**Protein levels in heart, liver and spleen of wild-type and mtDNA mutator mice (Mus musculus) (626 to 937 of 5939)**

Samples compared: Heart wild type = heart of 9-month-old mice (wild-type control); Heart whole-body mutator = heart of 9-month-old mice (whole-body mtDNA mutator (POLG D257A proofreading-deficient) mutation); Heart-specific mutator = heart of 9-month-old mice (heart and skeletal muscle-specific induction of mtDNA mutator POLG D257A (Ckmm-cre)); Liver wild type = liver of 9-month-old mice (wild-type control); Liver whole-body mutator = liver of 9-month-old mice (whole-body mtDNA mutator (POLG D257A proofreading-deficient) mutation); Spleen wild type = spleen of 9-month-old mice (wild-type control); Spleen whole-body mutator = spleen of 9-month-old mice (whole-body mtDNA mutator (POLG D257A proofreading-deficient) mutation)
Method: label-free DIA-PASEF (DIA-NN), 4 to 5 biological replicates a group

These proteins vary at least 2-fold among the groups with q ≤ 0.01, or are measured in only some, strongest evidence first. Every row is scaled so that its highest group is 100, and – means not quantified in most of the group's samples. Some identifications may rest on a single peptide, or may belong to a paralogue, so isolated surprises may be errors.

symbol,name,Heart wild type,Heart whole-body mutator,Heart-specific mutator,Liver wild type,Liver whole-body mutator,Spleen wild type,Spleen whole-body mutator
Ndufb11,"NADH dehydrogenase [ubiquinone] 1 beta subcomplex subunit 11, mitochondrial",100,73,82,16,12,5,4
Reep6,Receptor expression-enhancing protein 6,5,3,6,100,72,1,5
Ces2g,Carboxylic ester hydrolase,5,8,6,63,53,22,100
Apob,Apolipoprotein B-100,20,19,27,100,100,11,9
Slc26a1,Sulfate anion transporter 1,–,–,–,100,81,–,2
Pafah2,"Platelet-activating factor acetylhydrolase 2, cytoplasmic",11,12,12,95,100,7,15
Dhrs1,Dehydrogenase/reductase SDR family member 1,15,14,16,100,98,16,13
Npl,N-acetylneuraminate lyase,6,12,8,17,27,53,100
Hsd17b12,Very-long-chain 3-oxoacyl-CoA reductase,8,11,11,100,85,21,22
Rdh11,Retinol dehydrogenase 11,8,9,9,87,100,16,20
Col15a1,Collagen alpha-1(XV) chain,100,54,91,6,4,7,6
Uqcrh,"Cytochrome b-c1 complex subunit 6, mitochondrial",99,100,88,14,14,5,7
Cox6a1,"Cytochrome c oxidase subunit 6A1, mitochondrial",57,66,65,100,53,18,5
Eef1a2,Elongation factor 1-alpha 2,96,75,100,3,6,4,6
Ezr,Ezrin,39,35,36,10,8,100,54
Retsat,"All-trans-retinol 13,14-reductase",6,10,7,56,100,1,4
Atpaf2,ATP synthase mitochondrial F1 complex assembly factor 2,80,100,83,26,41,8,15
Sp100,Nuclear autoantigen Sp-100,10,10,11,8,8,100,36
Mup18/Mup6/Mup11,Major urinary protein 18,2,<1,2,100,4,<1,<1
Csrp1,Cysteine and glycine-rich protein 1,15,19,13,7,9,100,69
Tln2,Talin-2,79,100,94,32,33,9,9
H2-Aa,"H-2 class II histocompatibility antigen, A-B alpha chain",4,4,5,5,3,100,23
Treml1,Trem-like transcript 1 protein,4,12,4,3,4,49,100
Ada,Adenosine deaminase,8,8,7,20,19,100,72
Gsta2,Glutathione S-transferase A2,9,8,13,100,44,2,24
Them4,Acyl-coenzyme A thioesterase THEM4,74,94,73,70,100,8,7
Micos10,MICOS complex subunit Mic10,87,100,91,27,28,10,9
Ddx21,Nucleolar RNA helicase 2,9,10,10,19,20,56,100
Pxmp4,Peroxisomal membrane protein 4,9,8,11,79,100,4,7
Slc27a1,Long-chain fatty acid transport protein 1,97,100,97,9,11,9,8
Hao1,2-Hydroxyacid oxidase 1,–,–,–,89,100,5,1
Cers2,Ceramide synthase 2,7,8,9,100,68,14,17
Opa1,"Dynamin-like GTPase OPA1, mitochondrial",89,87,100,28,31,10,17
Tmod4,Tropomodulin-4,98,75,100,–,–,3,–
Sds,L-serine dehydratase/L-threonine deaminase,–,–,–,100,95,5,2
Sec14l4,SEC14-like protein 4,–,–,3,100,73,–,1
Agmat,"Guanidino acid hydrolase, mitochondrial",–,<1,3,81,100,1,1
Asgr1,Asialoglycoprotein receptor 1,–,2,7,100,83,2,1
Akr1d1,Aldo-keto reductase family 1 member D1,–,–,–,95,100,4,1
Akr1c14,3-alpha-hydroxysteroid dehydrogenase type 1,2,2,3,100,77,2,2
Cyp4f14,Leukotriene-B4 omega-hydroxylase 3,–,2,4,98,100,12,10
Sccpdh,Saccharopine dehydrogenase-like oxidoreductase,99,86,100,9,6,10,13
Rab11fip5,Rab11 family-interacting protein 5,100,98,91,7,6,46,39
Nexn,Nexilin,100,91,81,3,5,8,7
Ugt1a9,UDP-glucuronosyltransferase 1A9,<1,3,3,32,100,4,5
Hspa12b,Heat shock 70 kDa protein 12B,94,100,88,16,19,11,10
Myzap,Myocardial zonula adherens protein,90,92,100,6,–,–,14
Afg3l2,Mitochondrial inner membrane m-AAA protease component AFG3L2,89,100,91,26,28,12,17
Stard5,StAR-related lipid transfer protein 5,4,8,4,96,100,48,51
Gfm1,"Elongation factor G, mitochondrial",100,86,98,37,48,11,22
Fggy,FGGY carbohydrate kinase domain-containing protein,4,5,4,100,88,3,5
Abhd11,sn-1-specific diacylglycerol lipase ABHD11,97,78,100,32,40,8,12
Hmgb2,High mobility group protein B2,8,8,9,7,7,100,82
Hdhd3,Haloacid dehalogenase-like hydrolase domain-containing protein 3,25,24,26,73,100,8,10
Ppp1r13l,RelA-associated inhibitor,92,100,95,13,12,8,12
Gck,Hexokinase-4,4,4,5,100,92,–,3
Cyb5r3,NADH-cytochrome b5 reductase 3,16,19,18,100,82,14,17
Atpaf1,ATP synthase mitochondrial F1 complex assembly factor 1,98,100,93,13,19,10,13
Plin2,Perilipin-2,41,33,40,100,97,7,8
Pyhin1,Pyrin and HIN domain-containing protein 1,–,–,2,3,5,100,31
Acaca,Acetyl-CoA carboxylase 1,24,21,20,100,77,10,11
S100a9,Protein S100-A9,2,3,2,2,12,38,100
Pkp2,Plakophilin-2,80,78,100,14,15,3,3
Itgb2,Integrin beta-2,7,7,8,12,13,100,99
Perm1,PGC-1 and ERR-induced regulator in muscle protein 1,100,84,90,3,–,–,–
C030006K11Rik,RIKEN cDNA C030006K11 gene,80,100,78,–,26,5,9
Cpt1a,"Carnitine O-palmitoyltransferase 1, liver isoform",12,14,11,66,100,10,11
Fads1,Acyl-CoA (8-3)-desaturase,7,5,4,62,100,5,7
Pcp4l1,Purkinje cell protein 4-like protein 1,100,69,71,3,–,9,7
Thrsp,Thyroid hormone-inducible hepatic protein,–,4,5,100,18,–,2
Prkaa2,5'-AMP-activated protein kinase catalytic subunit alpha-2,100,99,98,72,66,13,8
Hsd17b7,3-keto-steroid reductase/17-beta-hydroxysteroid dehydrogenase 7,24,34,25,79,100,10,7
Slc39a14,Metal cation symporter ZIP14,20,16,24,87,100,5,5
Ttc39c,Tetratricopeptide repeat protein 39C,4,4,5,100,34,2,2
Sncg,Gamma-synuclein,93,100,85,11,5,47,21
Pycard,Apoptosis-associated speck-like protein containing a CARD,17,19,17,7,10,100,73
Ca4,Carbonic anhydrase 4,100,55,72,–,7,–,3
Slc8a1,Sodium/calcium exchanger 1,100,97,87,4,3,10,8
Lmod2,Leiomodin-2,97,74,100,5,–,–,–
Mpst,3-mercaptopyruvate sulfurtransferase,20,29,24,81,100,11,19
Cyp51a1,Lanosterol 14-alpha demethylase,10,8,10,68,100,11,10
Oma1,"Metalloendopeptidase OMA1, mitochondrial",100,91,89,35,33,10,12
Ctsz,Cathepsin Z,7,10,9,60,71,100,73
Gsta4,Glutathione S-transferase A4,93,94,100,97,84,12,9
Endog,"Endonuclease G, mitochondrial",100,94,94,64,51,12,10
Cd74,H-2 class II histocompatibility antigen gamma chain,3,4,6,4,4,100,27
Crip1,Cysteine-rich protein 1,28,39,26,7,7,100,37
Prkab2,5'-AMP-activated protein kinase subunit beta-2,98,83,100,12,9,10,13
Akr7a2,Aflatoxin B1 aldehyde reductase member 2,48,48,50,100,95,14,10
Uqcc2,Ubiquinol-cytochrome c reductase complex assembly factor 2,88,93,100,19,21,10,17
Cavin2,Caveolae-associated protein 2,98,100,90,10,8,30,34
Ugt2b34,UDP-glucuronosyltransferase,–,<1,1,100,84,7,1
Mettl26,Methyltransferase-like 26,8,8,11,100,94,13,10
Dpep1,Dipeptidase 1,98,100,82,8,8,10,12
Galm,Galactose mutarotase,21,18,19,100,90,13,11
Mfn1,Mitofusin-1,100,87,92,38,35,12,18
Gm4952,Glycine N-acyltransferase-like protein,–,–,–,74,100,4,1
Mtres1,Mitochondrial transcription rescue factor 1,89,100,87,24,26,9,16
Qprt,Nicotinate-nucleotide pyrophosphorylase [carboxylating],–,–,3,100,87,4,2
Krtcap2,Dolichyl-diphosphooligosaccharide--protein glycosyltransferase subunit KCP2,7,10,9,100,73,23,16
Pcna,Proliferating cell nuclear antigen,9,10,11,12,13,62,100
Mpi,Mannose-6-phosphate isomerase,100,80,100,15,13,11,14
Chchd10,CHCH domain-containing protein,100,96,97,33,25,5,5
Kgd4,Alpha-ketoglutarate dehydrogenase component 4,92,100,90,12,14,8,8
Akr1b10,aldose reductase,100,92,98,10,9,28,21
Kynu,Kynureninase,–,–,2,100,92,8,3
Sgcg,Gamma-sarcoglycan,96,100,98,7,–,4,–
Fhl2,Four and a half LIM domains protein 2,54,100,61,3,1,2,2
Hccs,Holocytochrome c-type synthase,99,100,94,21,26,13,18
Tmlhe,"Trimethyllysine dioxygenase, mitochondrial",73,100,81,46,96,10,27
Faah,Fatty-acid amide hydrolase 1,–,6,–,100,97,7,4
Comt,Catechol O-methyltransferase,18,19,19,89,100,11,11
Slirp,"SRA stem-loop-interacting RNA-binding protein, mitochondrial",91,89,100,33,37,10,19
Fen1,Flap endonuclease 1,9,8,6,9,11,70,100
Grb14,Growth factor receptor-bound protein 14,95,73,100,80,80,–,4
Mars2,"Methionine--tRNA ligase, mitochondrial",100,94,98,17,23,13,29
Mdh1,"Malate dehydrogenase, cytoplasmic",100,92,93,42,36,24,12
Ptges2,Prostaglandin E synthase 2,89,100,90,32,37,12,13
S100a8,Protein S100-A8,2,4,2,3,14,39,100
Tmem69,Transmembrane protein 69,79,100,81,30,28,9,19
Rdh9,Cis-retinol/androgen dehydrogenase type 3,–,–,–,41,100,2,1
Ptgr3,Prostaglandin reductase-3,96,91,100,71,94,11,17
Sh3kbp1,SH3 domain-containing kinase-binding protein 1,13,16,15,7,8,100,51
Nqo2,Ribosyldihydronicotinamide dehydrogenase [quinone],32,26,32,100,78,15,11
Echdc1,Ethylmalonyl-CoA decarboxylase,29,30,31,100,87,14,10
Mpv17,Mitochondrial inner membrane protein Mpv17,84,100,90,59,72,9,12
Dsp,Desmoplakin,71,72,100,14,16,3,1
Akr1c12,"Aldo-keto reductase family 1, member C12",–,–,–,100,80,7,5
Atp5f1d,"ATP synthase F(1) complex subunit delta, mitochondrial",100,99,89,20,25,5,9
Amer2,APC membrane recruitment protein 2,80,100,84,18,–,–,5
Evl,Ena/VASP-like protein,5,6,7,11,12,100,73
Fblim1,Filamin-binding LIM protein 1,96,90,100,11,8,31,31
Sspn,Sarcospan,96,100,100,–,–,11,10
Smyd2,N-lysine methyltransferase SMYD2,80,88,100,24,22,8,19
Lyplal1,Lysophospholipase-like protein 1,16,18,14,85,100,9,9
Lnpep,Leucyl-cystinyl aminopeptidase,75,100,76,13,15,50,35
Gulo,L-gulonolactone oxidase,–,9,3,85,100,6,3
Ctsh,Pro-cathepsin H,8,10,11,91,100,96,46
Slc12a7,Solute carrier family 12 member 7,100,77,92,23,21,14,15
Tars1,"Threonine--tRNA ligase 1, cytoplasmic",16,15,17,100,73,22,33
Nat2,Arylamine N-acetyltransferase 2,12,11,12,100,83,38,27
Idh1,Isocitrate dehydrogenase [NADP] cytoplasmic,12,13,13,100,86,16,16
H2-Ab1,"H-2 class II histocompatibility antigen, A beta chain",4,6,8,6,6,100,30
Mmab,Corrinoid adenosyltransferase MMAB,82,96,100,36,53,8,16
G6pc1,Glucose-6-phosphatase catalytic subunit 1,–,–,–,76,100,4,1
Mogs,Mannosyl-oligosaccharide glucosidase,12,13,13,100,84,36,39
Rpl3,Large ribosomal subunit protein uL3,13,20,14,100,93,59,89
Pctp,Phosphatidylcholine transfer protein,15,13,14,93,100,16,12
Prob1,Proline rich basic protein 1,98,83,100,7,–,–,4
Sdhd,"Succinate dehydrogenase [ubiquinone] cytochrome b small subunit, mitochondrial",95,91,100,39,42,9,15
Limch1,LIM and calponin homology domains-containing protein 1,100,83,94,7,–,24,17
Serpinb6b,NK13,100,95,86,10,11,85,95
Swap70,Switch-associated protein 70,12,13,11,14,12,100,44
Stt3a,Dolichyl-diphosphooligosaccharide--protein glycosyltransferase subunit STT3A,13,14,13,100,87,32,30
Tmem256,Transmembrane protein 256,41,28,51,89,100,6,10
Hsd3b7,3 beta-hydroxysteroid dehydrogenase type 7,–,5,5,100,97,4,6
Slc6a13,Sodium- and chloride-dependent GABA transporter 2,–,15,14,100,97,7,7
Hoga1,"4-hydroxy-2-oxoglutarate aldolase, mitochondrial",–,2,6,77,100,2,1
Gatd3a,Glutamine amidotransferase like class 1 domain containing 3A,93,100,91,26,24,9,9
Me2,"NAD-dependent malic enzyme, mitochondrial",10,18,11,10,28,66,100
Cyp4a14,Cytochrome P450 4A14,–,–,–,34,100,2,<1
Pdlim3,PDZ and LIM domain protein 3,46,70,43,12,8,100,57
Sirt3,NAD-dependent protein deacetylase sirtuin-3,83,100,86,41,72,–,7
Tmem186,Transmembrane protein 186,100,86,87,25,26,9,19
Nnmt,Nicotinamide N-methyltransferase,–,–,–,52,100,3,6
Sec24a,Protein transport protein Sec24A,12,11,14,100,88,14,12
Ces2a,Pyrethroid hydrolase Ces2a,–,–,–,100,57,2,1
Mlip,Muscular LMNA-interacting protein,100,98,97,4,–,–,–
Ttc38,Tetratricopeptide repeat protein 38,32,29,34,100,95,20,14
Ugt2b36,UDP-glucuronosyltransferase,–,–,<1,100,68,<1,<1
Cd200,OX-2 membrane glycoprotein,100,81,94,7,–,58,29
Gusb,Beta-glucuronidase,9,11,12,81,100,70,72
Pln,Phospholamban,100,83,91,1,–,–,–
Pls3,Plastin-3,26,33,29,100,95,21,14
Ahnak,AHNAK nucleoprotein,73,100,77,10,10,55,40
Rrm1,Ribonucleoside-diphosphate reductase large subunit,11,10,10,13,16,49,100
Nt5m,"5'(3')-deoxyribonucleotidase, mitochondrial",98,100,94,17,22,5,12
Serpinb1a,Leukocyte elastase inhibitor A,6,9,6,14,4,100,66
Pm20d2,Xaa-Arg dipeptidase,95,100,86,7,5,–,4
Nit2,Omega-amidase NIT2,44,43,44,100,97,13,13
Capg,Macrophage-capping protein,8,17,9,8,9,100,49
Bche,Cholinesterase,22,20,27,78,100,8,7
Xylb,Xylulose kinase,–,–,–,100,92,4,4
Cyrib,CYFIP-related Rac1 interactor B,16,17,15,9,11,100,61
Atp11c,Phospholipid-transporting ATPase 11C,13,14,12,100,94,11,10
Snd1,Staphylococcal nuclease domain-containing protein 1,16,17,16,100,83,37,41
Cbs,Cystathionine beta-synthase,–,–,3,91,100,2,1
Acsf2,"Medium-chain acyl-CoA ligase ACSF2, mitochondrial",11,24,14,65,100,13,18
Fars2,"Phenylalanine--tRNA ligase, mitochondrial",99,88,100,38,39,11,19
Cmc2,COX assembly mitochondrial protein 2 homolog,94,100,98,20,25,10,15
Mmaa,"Methylmalonic aciduria type A homolog, mitochondrial",100,78,86,54,52,12,13
Gstm4,Glutathione S-transferase Mu 4,31,33,33,100,80,12,11
Prdx3,"Thioredoxin-dependent peroxide reductase, mitochondrial",85,100,90,24,27,11,16
Nqo1,NAD(P)H dehydrogenase [quinone] 1,76,100,100,17,23,9,15
Man2a1,Alpha-mannosidase 2,13,16,14,100,88,47,45
Hexb,Beta-hexosaminidase subunit beta,13,14,13,27,28,100,65
Samhd1,Deoxynucleoside triphosphate triphosphohydrolase SAMHD1,11,12,11,16,20,100,42
Fbxo9,F-box only protein 9,92,62,100,9,8,6,5
Dnaja3,"DnaJ homolog subfamily A member 3, mitochondrial",100,95,97,47,53,13,25
Hspa9,"Stress-70 protein, mitochondrial",84,100,92,51,68,11,25
Psat1,Phosphoserine aminotransferase,7,12,7,6,6,31,100
Cyp2a5,Cytochrome P450 2A5,–,–,–,100,98,7,1
Cavin4,Caveolae-associated protein 4,100,96,99,3,–,–,–
Timm21,Mitochondrial import inner membrane translocase subunit Tim21,95,94,100,40,39,13,16
Acss3,"Acyl-CoA synthetase short-chain family member 3, mitochondrial",–,5,4,62,100,6,3
Ssr4,Translocon-associated protein subunit delta,13,13,13,100,88,34,37
Eps8l2,Epidermal growth factor receptor kinase substrate 8-like protein 2,12,17,25,100,92,4,5
Acsf3,"Malonate--CoA ligase ACSF3, mitochondrial",100,98,99,57,64,14,20
Fmnl1,Formin-like protein 1,18,15,19,8,11,100,46
Myo1b,Unconventional myosin-Ib,22,28,27,100,98,13,12
Letm1,Mitochondrial proton/calcium exchanger protein,100,85,99,44,40,14,19
Ddost,Dolichyl-diphosphooligosaccharide--protein glycosyltransferase 48 kDa subunit,14,16,16,100,90,38,40
Rgs10,Regulator of G-protein signaling 10,11,14,11,7,8,100,84
Hhatl,Protein-cysteine N-palmitoyltransferase HHAT-like protein,100,67,88,2,–,–,–
Aox3,Aldehyde oxidase 3,2,<1,2,100,46,2,<1
Serpina1d,Alpha-1-antitrypsin 1-4,100,64,77,46,34,31,10
Tacc2,"Transforming, acidic coiled-coil containing protein 2",100,91,83,8,10,11,13
Ugt2a3,UDP-glucuronosyltransferase 2A3,–,–,2,100,83,6,2
Arpc5,Actin-related protein 2/3 complex subunit 5,10,16,12,32,39,100,84
Sar1b,Small COPII coat GTPase SAR1B,36,28,35,100,90,14,16
Atp1a4,Sodium/potassium-transporting ATPase subunit alpha-4,91,80,100,24,26,10,5
Entpd2,Ectonucleoside triphosphate diphosphohydrolase 2,83,95,100,10,11,36,23
Nudt13,"NAD(P)H pyrophosphatase NUDT13, mitochondrial",75,100,83,14,20,7,15
Cavin3,Caveolae-associated protein 3,95,100,94,10,6,42,20
Coa3,"Cytochrome c oxidase assembly factor 3 homolog, mitochondrial",68,100,87,28,46,12,18
Slc38a3,Sodium-coupled neutral amino acid transporter 3,8,5,8,100,55,–,–
Gpsm3,G-protein-signaling modulator 3,9,11,9,8,11,100,58
Ttc36,Tetratricopeptide repeat protein 36,–,–,6,100,81,1,<1
Dnajc9,DnaJ homolog subfamily C member 9,18,10,13,11,8,100,59
Dpp7,Dipeptidyl peptidase 2,8,12,11,90,100,56,40
Tmem131,Transmembrane protein 131,97,100,91,23,19,12,14
Mcur1,Mitochondrial calcium uniporter regulator 1,99,100,93,20,24,13,18
Ppif,"Peptidyl-prolyl cis-trans isomerase F, mitochondrial",82,100,90,23,27,12,16
Dut,Deoxyuridine 5'-triphosphate nucleotidohydrolase,41,36,38,10,11,41,100
Ganab,Neutral alpha-glucosidase AB,17,18,18,100,96,50,47
Srm,Spermidine synthase,11,19,13,58,53,52,100
Ankh,Mineralization regulator ANKH,100,72,95,17,–,16,4
Scd1,Acyl-CoA desaturase 1,–,–,–,100,35,3,<1
Dysf,Dysferlin,100,84,97,19,21,17,15
Uroc1,Urocanate hydratase,–,2,2,100,76,3,1
Aldh1b1,"Aldehyde dehydrogenase X, mitochondrial",9,29,13,100,95,6,17
Sash3,SAM and SH3 domain-containing protein 3,5,6,–,9,7,100,69
Abhd10,"Palmitoyl-protein thioesterase ABHD10, mitochondrial",62,100,66,11,20,17,26
Lamb2,Laminin subunit beta-2,95,92,100,6,5,10,6
Vasp,Vasodilator-stimulated phosphoprotein,14,17,15,11,13,100,88
Ccdc90b,"Coiled-coil domain-containing protein 90B, mitochondrial",82,100,86,15,16,10,16
Vdac3,Non-selective voltage-gated ion channel VDAC3,99,81,100,23,26,10,17
Ryr2,Ryanodine receptor 2,100,71,80,4,6,12,8
Vdac2,Non-selective voltage-gated ion channel VDAC2,92,91,100,18,21,11,18
Bcs1l,Mitochondrial chaperone BCS1,90,100,98,32,34,13,23
Nfs1,Cysteine desulfurase,88,100,97,45,61,15,19
Mthfs,5-formyltetrahydrofolate cyclo-ligase,11,13,16,67,100,31,30
Lgals3,Galectin-3,6,16,11,15,29,100,97
Etnppl,Ethanolamine-phosphate phospho-lyase,–,–,–,71,100,23,2
Ces1f,Carboxylesterase 1F,2,2,2,100,87,2,1
F13a1,Coagulation factor XIII A chain,65,100,65,12,13,56,59
S100a6,Protein S100-A6,24,56,30,6,9,100,61
Csk,Tyrosine-protein kinase CSK,12,14,12,33,30,100,62
Nit1,Deaminated glutathione amidase,34,34,38,96,100,16,13
Gale,UDP-glucose 4-epimerase,–,6,5,96,100,22,17
Iars2,"Isoleucine--tRNA ligase, mitochondrial",96,98,100,33,47,15,24
Slc3a2,Amino acid transporter heavy chain SLC3A2,11,13,11,16,20,51,100
Ndufaf3,NADH dehydrogenase [ubiquinone] 1 alpha subcomplex assembly factor 3,98,91,100,22,30,10,14
Wfs1,Wolframin,99,66,100,22,18,12,9
Zfp809,Zinc finger protein 809,80,100,70,–,8,16,11
Cyp2a12,Cytochrome P450 2A12,–,–,1,100,74,1,<1
Cluh,Clustered mitochondria protein homolog,70,67,71,100,88,15,30
Pdlim4,PDZ and LIM domain protein 4,62,55,52,11,15,100,67
Dsc2,Desmocollin-2,80,100,83,45,49,11,–
Ndufa1,NADH dehydrogenase [ubiquinone] 1 alpha subcomplex subunit 1,100,84,98,19,14,5,–
Pdia4,Protein disulfide-isomerase A4,10,11,10,82,76,100,46
Ssrp1,FACT complex subunit SSRP1,15,16,15,29,29,82,100
Hacd3,Very-long-chain (3R)-3-hydroxyacyl-CoA dehydratase 3,13,12,13,83,100,16,14
Sqor,"Sulfide:quinone oxidoreductase, mitochondrial",38,42,46,47,100,9,19
Hagh,"Hydroxyacylglutathione hydrolase, mitochondrial",34,26,33,99,100,14,13
Trak1,Trafficking kinesin-binding protein 1,100,87,94,27,23,11,13
Pcbd1,Pterin-4-alpha-carbinolamine dehydratase,2,2,8,100,89,2,2
Sec61a1,Protein transport protein Sec61 subunit alpha isoform 1,14,14,15,100,97,42,31
Maip1,"m-AAA protease-interacting protein 1, mitochondrial",90,100,98,54,53,15,24
Acacb,Acetyl-CoA carboxylase 2,66,63,64,100,68,8,6
Bag2,BAG family molecular chaperone regulator 2,92,86,100,15,12,19,39
Lonp1,"Lon protease homolog, mitochondrial",89,100,96,62,75,14,31
A1cf,APOBEC1 complementation factor,–,–,–,100,74,9,8
Rcc2,Protein RCC2,11,12,11,14,15,78,100
Lipt1,"Lipoyl amidotransferase LIPT1, mitochondrial",100,89,99,69,71,14,17
Tango2,Transport and Golgi organization 2 homolog,100,96,97,26,27,15,14
Selenbp1,Methanethiol oxidase,32,30,33,100,93,15,12
Iah1,Isoamyl acetate-hydrolyzing esterase 1 homolog,15,19,17,92,100,23,20
Scrn2,Secernin-2,41,36,41,100,80,17,13
Flna,Filamin-A,19,27,18,10,13,98,100
Ecsit,"Evolutionarily conserved signaling intermediate in Toll pathway, mitochondrial",100,99,97,46,50,15,25
Chdh,"Choline dehydrogenase, mitochondrial",–,–,4,61,100,2,3
Tmem63b,Mechanosensitive cation channel TMEM63B,100,96,91,41,38,10,10
Ppa1,Inorganic pyrophosphatase,18,18,19,100,86,15,16
Me3,"NADP-dependent malic enzyme, mitochondrial",99,96,100,–,6,6,4
Eml1,Echinoderm microtubule-associated protein-like 1,100,97,94,13,12,21,19
Ostc,Oligosaccharyltransferase complex subunit OSTC,10,11,11,100,82,30,26
Slc35d1,Nucleotide sugar transporter SLC35D1,–,6,6,100,90,–,5
Camp,Cathelicidin antimicrobial peptide,–,–,–,3,8,42,100
Prxl2b,Prostamide/prostaglandin F synthase,91,73,100,12,17,26,29
Micos13,MICOS complex subunit MIC13,84,100,100,29,26,13,12
Aldh2,"Aldehyde dehydrogenase, mitochondrial",32,25,35,94,100,18,24
Serpina1b,Alpha-1-antitrypsin 1-2,99,88,100,43,32,39,10
Prdx5,"Peroxiredoxin-5, mitochondrial",95,100,99,37,40,15,17
Gsdmd,Gasdermin-D,14,20,16,100,85,68,60
Hnrnpf,Heterogeneous nuclear ribonucleoprotein F,16,18,17,43,41,87,100
Aadat,"Kynurenine/alpha-aminoadipate aminotransferase, mitochondrial",–,–,10,81,100,12,1
Gm2a,Ganglioside GM2 activator,6,7,6,34,26,100,61
Cyp8b1,7-alpha-hydroxycholest-4-en-3-one 12-alpha-hydroxylase,–,–,10,74,100,25,<1
Ak2,"Adenylate kinase 2, mitochondrial",38,48,38,89,100,17,26
Cd93,Complement component C1q receptor,90,100,82,11,15,35,34
Ppp1r18,Phostensin,19,21,18,13,15,100,51